## Proteome of human A549 lung epithelial reporter cells 24 h after wild-type or ΔS13 variant interferon-beta at two doses

A549 lung adenocarcinoma cells carrying a Renilla luciferase reporter driven by the ISG15 promoter were exposed for 24 hours to HEK293T-derived supernatant containing either common (wild-type) IFN-β or the naturally occurring ΔS13 variant. The variant lacks one serine near the N-terminus and binds the IFNAR1/IFNAR2 receptor more strongly. The two IFNs were matched by the luminescence of a C-terminal HiBiT tag and given at a low (1x) and a tenfold higher (10x) dose, while mock cells received supernatant from mCherry-expressing HEK293T cells. Type I IFN signalling through JAK-STAT and the STAT1–STAT2–IRF9 (ISGF3) complex switches on interferon-stimulated genes (ISGs).

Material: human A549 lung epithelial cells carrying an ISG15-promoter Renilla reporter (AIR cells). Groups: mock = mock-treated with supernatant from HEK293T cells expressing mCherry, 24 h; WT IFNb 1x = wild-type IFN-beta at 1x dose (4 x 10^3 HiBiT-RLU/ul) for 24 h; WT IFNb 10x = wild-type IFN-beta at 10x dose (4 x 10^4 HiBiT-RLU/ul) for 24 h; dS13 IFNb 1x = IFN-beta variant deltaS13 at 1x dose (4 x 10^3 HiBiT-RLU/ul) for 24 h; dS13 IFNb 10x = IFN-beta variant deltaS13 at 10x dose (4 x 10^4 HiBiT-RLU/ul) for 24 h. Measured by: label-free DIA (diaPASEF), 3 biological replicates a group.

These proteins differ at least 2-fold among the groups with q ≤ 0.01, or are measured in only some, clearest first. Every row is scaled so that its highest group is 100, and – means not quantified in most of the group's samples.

gene name	protein id	name	mock	WT IFNb 1x	WT IFNb 10x	dS13 IFNb 1x	dS13 IFNb 10x
IFIT1	P09914	Antiviral innate immune response effector IFIT1	<1	5	45	29	100
IFIT3	O14879	Interferon-induced protein with tetratricopeptide repeats 3	<1	5	41	28	100
IFIT2	P09913	Interferon-induced protein with tetratricopeptide repeats 2	–	1	14	9	100
RIGI	O95786	Antiviral innate immune response receptor RIG-I	3	19	61	48	100
ISG20	Q96AZ6	Interferon-stimulated gene 20 kDa protein	3	4	30	18	100
SAMD9	Q5K651	Sterile alpha motif domain-containing protein 9	3	22	67	52	100
HERC6	Q8IVU3	Probable E3 ubiquitin-protein ligase HERC6	4	44	83	76	100
HERC5	Q9UII4	E3 ISG15--protein ligase HERC5	6	16	54	41	100
HELZ2	Q9BYK8	3'-5' exoribonuclease HELZ2	5	23	65	51	100
UBE2L6	O14933	Ubiquitin/ISG15-conjugating enzyme E2 L6	5	16	63	57	100
TRIM22	Q8IYM9	E3 ubiquitin-protein ligase TRIM22	–	4	43	32	100
OAS1	P00973	2'-5'-oligoadenylate synthase 1	6	33	68	62	100
UBA7	P41226	Ubiquitin-like modifier-activating enzyme 7	–	5	44	34	100
TRANK1	O15050	TPR and ankyrin repeat-containing protein 1	5	11	52	36	100
DDX60	Q8IY21	Probable ATP-dependent RNA helicase DDX60	7	39	80	71	100
OAS2	P29728	2'-5'-oligoadenylate synthase 2	–	4	58	44	100
DTX3L	Q8TDB6	E3 ubiquitin-protein ligase DTX3L	10	44	88	72	100
PARP9	Q8IXQ6	Protein mono-ADP-ribosyltransferase PARP9	11	54	100	94	100
IFITM1	P13164	Interferon-induced transmembrane protein 1	3	10	35	31	100
PARP10	Q53GL7	Protein mono-ADP-ribosyltransferase PARP10	–	10	55	41	100
DDX60L	Q5H9U9	Probable ATP-dependent RNA helicase DDX60-like	9	25	70	58	100
OAS3	Q9Y6K5	2'-5'-oligoadenylate synthase 3	15	46	90	79	100
SAMHD1	Q9Y3Z3	Deoxynucleoside triphosphate triphosphohydrolase SAMHD1	14	28	72	61	100
TRIM14	Q14142	Tripartite motif-containing protein 14	14	45	97	83	100
OASL	Q15646	2'-5'-oligoadenylate synthase-like protein	–	8	55	41	100
PSMB9	P28065	Proteasome subunit beta type-9	14	20	74	58	100
STAT2	P52630	Signal transducer and activator of transcription 2	12	21	60	48	100
PSMB8	P28062	Proteasome subunit beta type-8	15	24	66	56	100
IRF9	Q00978	Interferon regulatory factor 9	10	51	74	70	100
HLA-C	P10321	HLA class I histocompatibility antigen, C alpha chain	12	17	56	54	100
TAP1	Q03518	Antigen peptide transporter 1	13	20	52	44	100
LAP3	P28838	Cytosol aminopeptidase	15	28	55	45	100
TGM2	P21980	Protein-glutamine gamma-glutamyltransferase 2	16	18	42	35	100
TRIM21	P19474	E3 ubiquitin-protein ligase TRIM21	15	31	77	65	100
PML	P29590	Protein PML	14	23	66	51	100
STAT1	P42224	Signal transducer and activator of transcription 1-alpha/beta	16	42	80	66	100
APOL2	Q9BQE5	Apolipoprotein L2	10	16	40	30	100
CMPK2	Q5EBM0	UMP-CMP kinase 2, mitochondrial	–	9	61	50	100
NT5C3A	Q9H0P0	Cytosolic 5'-nucleotidase 3A	17	22	61	48	100
PARP14	Q460N5	Protein mono-ADP-ribosyltransferase PARP14	17	51	92	82	100
USP18	Q9UMW8	Ubl carboxyl-terminal hydrolase 18	–	10	48	37	100
RNF213	Q63HN8	E3 ubiquitin-protein ligase RNF213	20	30	59	51	100
PSMB10	P40306	Proteasome subunit beta type-10	12	16	49	54	100
TAP2	Q03519	Antigen peptide transporter 2	16	25	68	55	100
MX1	P20591	Interferon-induced GTP-binding protein Mx1	–	14	63	55	100
IFI44	Q8TCB0	Interferon-induced protein 44	–	7	72	41	100
IFIH1	Q9BYX4	Interferon-induced helicase C domain-containing protein 1	–	12	46	33	100
SHFL	Q9NUL5	Shiftless antiviral inhibitor of ribosomal frameshifting protein	14	33	85	70	100
SP110	Q9HB58	Sp110 nuclear body protein	7	35	82	70	100
SP100	P23497	Nuclear autoantigen Sp-100	19	39	72	68	100
HLA-E	P13747	HLA class I histocompatibility antigen, alpha chain E	11	18	51	35	100
ISG15	P05161	Ubiquitin-like protein ISG15	–	16	64	57	100
PARP12	Q9H0J9	Protein mono-ADP-ribosyltransferase PARP12	12	29	60	44	100
CEACAM1	P13688	Cell adhesion molecule CEACAM1	4	9	21	12	100
HLA-F	P30511	HLA class I histocompatibility antigen, alpha chain F	–	11	61	46	100
TAPBPL	Q9BX59	Tapasin-related protein	15	28	64	53	100
CTSS	P25774	Cathepsin S	18	24	45	33	100
THEMIS2	Q5TEJ8	Protein THEMIS2	–	12	40	28	100
BST2	Q10589	Bone marrow stromal antigen 2	–	5	40	28	100
C1R	P00736	Complement C1r subcomponent	11	19	52	38	100
WARS1	P23381	Tryptophan--tRNA ligase, cytoplasmic	26	27	38	35	100
TDRD7	Q8NHU6	Tudor domain-containing protein 7	25	35	74	58	100
PRKD2	Q9BZL6	Serine/threonine-protein kinase D2	24	32	56	47	100
PNPT1	Q8TCS8	Polyribonucleotide nucleotidyltransferase 1, mitochondrial	30	44	81	69	100
IFI16	Q16666	Gamma-interferon-inducible protein 16	–	11	41	33	100
APOL1	O14791	Apolipoprotein L1	–	–	17	7	100
TYMP	P19971	Thymidine phosphorylase	17	38	76	76	100
TAPBP	O15533	Tapasin	18	37	80	67	100
IFI35	P80217	Interferon-induced 35 kDa protein	26	42	88	69	100
CDK18	Q07002	Cyclin-dependent kinase 18	18	25	43	40	100
PIK3AP1	Q6ZUJ8	Phosphoinositide 3-kinase adapter protein 1	11	10	53	38	100
IFIT5	Q13325	Interferon-induced protein with tetratricopeptide repeats 5	23	53	90	80	100
LGALS3BP	Q08380	Galectin-3-binding protein	25	43	79	68	100
HLA-B	P01889	HLA class I histocompatibility antigen, B alpha chain	16	20	53	33	100
COL5A2	P05997	Collagen alpha-2(V) chain	26	27	49	41	100
NMI	Q13287	N-myc-interactor	25	43	73	61	100
APOBEC3F	Q8IUX4	DNA dC->dU-editing enzyme APOBEC-3F	29	28	63	49	100
TLR3	O15455	Toll-like receptor 3	–	18	58	36	100
ZNFX1	Q9P2E3	NFX1-type zinc finger-containing protein 1	34	45	63	53	100
BTN3A3	O00478	Butyrophilin subfamily 3 member A3	20	25	48	36	100
GBP3	Q9H0R5	Guanylate-binding protein 3	6	7	36	28	100
RTP4	Q96DX8	Receptor-transporting protein 4	–	–	25	15	100
DHX58	Q96C10	ATP-dependent RNA helicase DHX58	–	–	31	25	100
NUB1	Q9Y5A7	NEDD8 ultimate buster 1	33	37	47	40	100
SEC16B	Q96JE7	Protein transport protein Sec16B	–	–	33	21	100
ANGPTL4	Q9BY76	Angiopoietin-related protein 4	24	25	46	44	100
OGFR	Q9NZT2	Opioid growth factor receptor	29	39	62	52	100
PI4K2B	Q8TCG2	Phosphatidylinositol 4-kinase type 2-beta	36	38	57	49	100
IRF7	Q92985	Interferon regulatory factor 7	–	23	69	47	100
LAMP3	Q9UQV4	Lysosome-associated membrane glycoprotein 3	–	–	38	19	100
IRF1	P10914	Interferon regulatory factor 1	31	22	32	20	100
PLSCR1	O15162	Phospholipid scramblase 1	25	41	93	77	100
CASP7	P55210	Caspase-7	34	46	74	56	100
MX2	P20592	Interferon-induced GTP-binding protein Mx2	–	–	29	16	100
CASP1	P29466	Caspase-1	–	–	30	21	100
CMTR1	Q8N1G2	Cap-specific mRNA (nucleoside-2'-O-)-methyltransferase 1	44	57	86	78	100
EIF2AK2	P19525	Interferon-induced, double-stranded RNA-activated protein kinase	40	68	98	98	100
GBP4	Q96PP9	Guanylate-binding protein 4	–	–	27	18	100
ACY3	Q96HD9	N-acyl-aromatic-L-amino acid amidohydrolase (carboxylate-forming)	27	32	68	61	100
CD38	P28907	ADP-ribosyl cyclase/cyclic ADP-ribose hydrolase 1	31	35	56	51	100
MAP2	P11137	Microtubule-associated protein 2	25	31	56	43	100
HK2	P52789	Hexokinase-2	26	23	35	28	100
FYTTD1	Q96QD9	UAP56-interacting factor	39	45	61	48	100
GBP2	P32456	Guanylate-binding protein 2	39	28	51	52	100
TRIM25	Q14258	E3 ubiquitin/ISG15 ligase TRIM25	41	69	86	81	100
TENT5A	Q96IP4	Terminal nucleotidyltransferase 5A	31	37	59	47	100
C1S	P09871	Complement C1s subcomponent	41	33	57	57	100
LDLR	P01130	Low-density lipoprotein receptor	41	45	59	53	100
CNP	P09543	2',3'-cyclic-nucleotide 3'-phosphodiesterase	44	49	72	65	100
TBC1D1	Q86TI0	TBC1 domain family member 1	35	40	59	51	100
RBCK1	Q9BYM8	RanBP-type and C3HC4-type zinc finger-containing protein 1	40	52	73	68	100
TREX1	Q9NSU2	Three-prime repair exonuclease 1	30	42	70	59	100
SLFN5	Q08AF3	Schlafen family member 5	46	45	58	52	100
HLA-A	P04439	HLA class I histocompatibility antigen, A alpha chain	31	35	65	70	100
RAB43	Q86YS6	Ras-related protein Rab-43	44	46	59	55	100
MASTL	Q96GX5	Serine/threonine-protein kinase greatwall	38	43	62	55	100
IGFBP3	P17936	Insulin-like growth factor-binding protein 3	26	29	38	39	100
GBP1	P32455	Guanylate-binding protein 1	–	–	34	31	100
CSF1	P09603	Macrophage colony-stimulating factor 1	39	42	61	62	100
ZCCHC2	Q9C0B9	Zinc finger CCHC domain-containing protein 2	41	46	64	55	100
TRAFD1	O14545	TRAF-type zinc finger domain-containing protein 1	24	34	44	40	100
PSME1	Q06323	Proteasome activator complex subunit 1	39	55	69	76	100
CTSL	P07711	Procathepsin L	49	48	75	66	100
RFLNB	Q8N5W9	Refilin-B	100	75	56	59	36
SLC15A3	Q8IY34	Solute carrier family 15 member 3	–	–	41	31	100
SPATS2L	Q9NUQ6	SPATS2-like protein	37	47	67	59	100
LGALS9	O00182	Galectin-9	77	28	98	69	100
GPT2	Q8TD30	Alanine aminotransferase 2	39	46	57	49	100
CYTH1	Q15438	Cytohesin-1	43	49	66	62	100
MYD88	Q99836	Myeloid differentiation primary response protein MyD88	49	63	78	73	100
ANKS4B	Q8N8V4	Ankyrin repeat and SAM domain-containing protein 4B	100	83	65	68	35
TMEM132A	Q24JP5	Transmembrane protein 132A	44	55	76	63	100
TMEM62	Q0P6H9	Transmembrane protein 62	30	47	54	46	100
SLC25A28	Q96A46	Mitoferrin-2	51	40	61	55	100
CD274	Q9NZQ7	Programmed cell death 1 ligand 1	–	–	34	–	100
CFB	P00751	Complement factor B	–	–	27	29	100
NR4A1	P22736	Nuclear receptor subfamily 4immunitygroup A member 1	35	43	65	54	100
CASP4	P49662	Caspase-4	28	39	55	49	100
PLEKHA4	Q9H4M7	Pleckstrin homology domain-containing family A member 4	–	–	41	29	100
ADGRG1	Q9Y653	Adhesion G-protein coupled receptor G1	69	100	80	87	41
TRADD	Q15628	Tumor necrosis factor receptor type 1-associated DEATH domain protein	46	51	65	65	100
MGAM	O43451	Maltase-glucoamylase	100	81	68	62	32
JAK2	O60674	Tyrosine-protein kinase JAK2	45	47	58	45	100
RILP	Q96NA2	Rab-interacting lysosomal protein	–	34	58	53	100
ADH1C	P00326	Alcohol dehydrogenase 1C	100	95	75	66	46
SORL1	Q92673	Sortilin-related receptor	100	81	59	67	40
HEXD	Q8WVB3	Hexosaminidase D	41	49	65	58	100
OPTN	Q96CV9	Optineurin	40	42	60	51	100
BCAS1	O75363	Breast carcinoma-amplified sequence 1	100	94	77	87	50
MLKL	Q8NB16	Mixed lineage kinase domain-like protein	40	51	67	58	100
CASTOR2	A6NHX0	Cytosolic arginine sensor for mTORC1 subunit 2	100	84	54	62	45
RRBP1	Q9P2E9	Ribosome-binding protein 1	49	59	74	69	100
PARP3	Q9Y6F1	Protein mono-ADP-ribosyltransferase PARP3	–	–	56	45	100
SORT1	Q99523	Sortilin	100	93	77	77	49
HPGD	P15428	15-hydroxyprostaglandin dehydrogenase [NAD(+)]	100	79	60	70	48
GAS2L3	Q86XJ1	GAS2-like protein 3	100	86	73	78	46
CDKL5	O76039	Cyclin-dependent kinase-like 5	46	49	59	44	100
GMPR	P36959	GMP reductase 1	–	–	48	46	100
PLAUR	Q03405	Urokinase plasminogen activator surface receptor	49	47	53	50	100
COL4A2	P08572	Collagen alpha-2(IV) chain	49	63	73	75	100
CHURC1	Q8WUH1	Protein Churchill	100	79	68	78	50
SERPINI1	Q99574	Neuroserpin	55	50	79	79	100

The rows that vary most are canonical ISGs: the IFIT family, OAS1–3 and OASL, RIG-I, the ISG15 conjugation machinery (HERC5, UBE2L6, UBA7), the immunoproteasome subunits PSMB8 and PSMB9, TAP1, and the ISGF3 components STAT2 and IRF9. They rise in a graded way, lowest in mock cells, then with wild-type IFN-β at 1x, and highest with ΔS13 at 10x, with ΔS13 at 1x falling between the two wild-type doses and closer to the 10x dose. IFIT2 was not detected in mock cells, and RTP4 was not detected in mock or low-dose wild-type cells.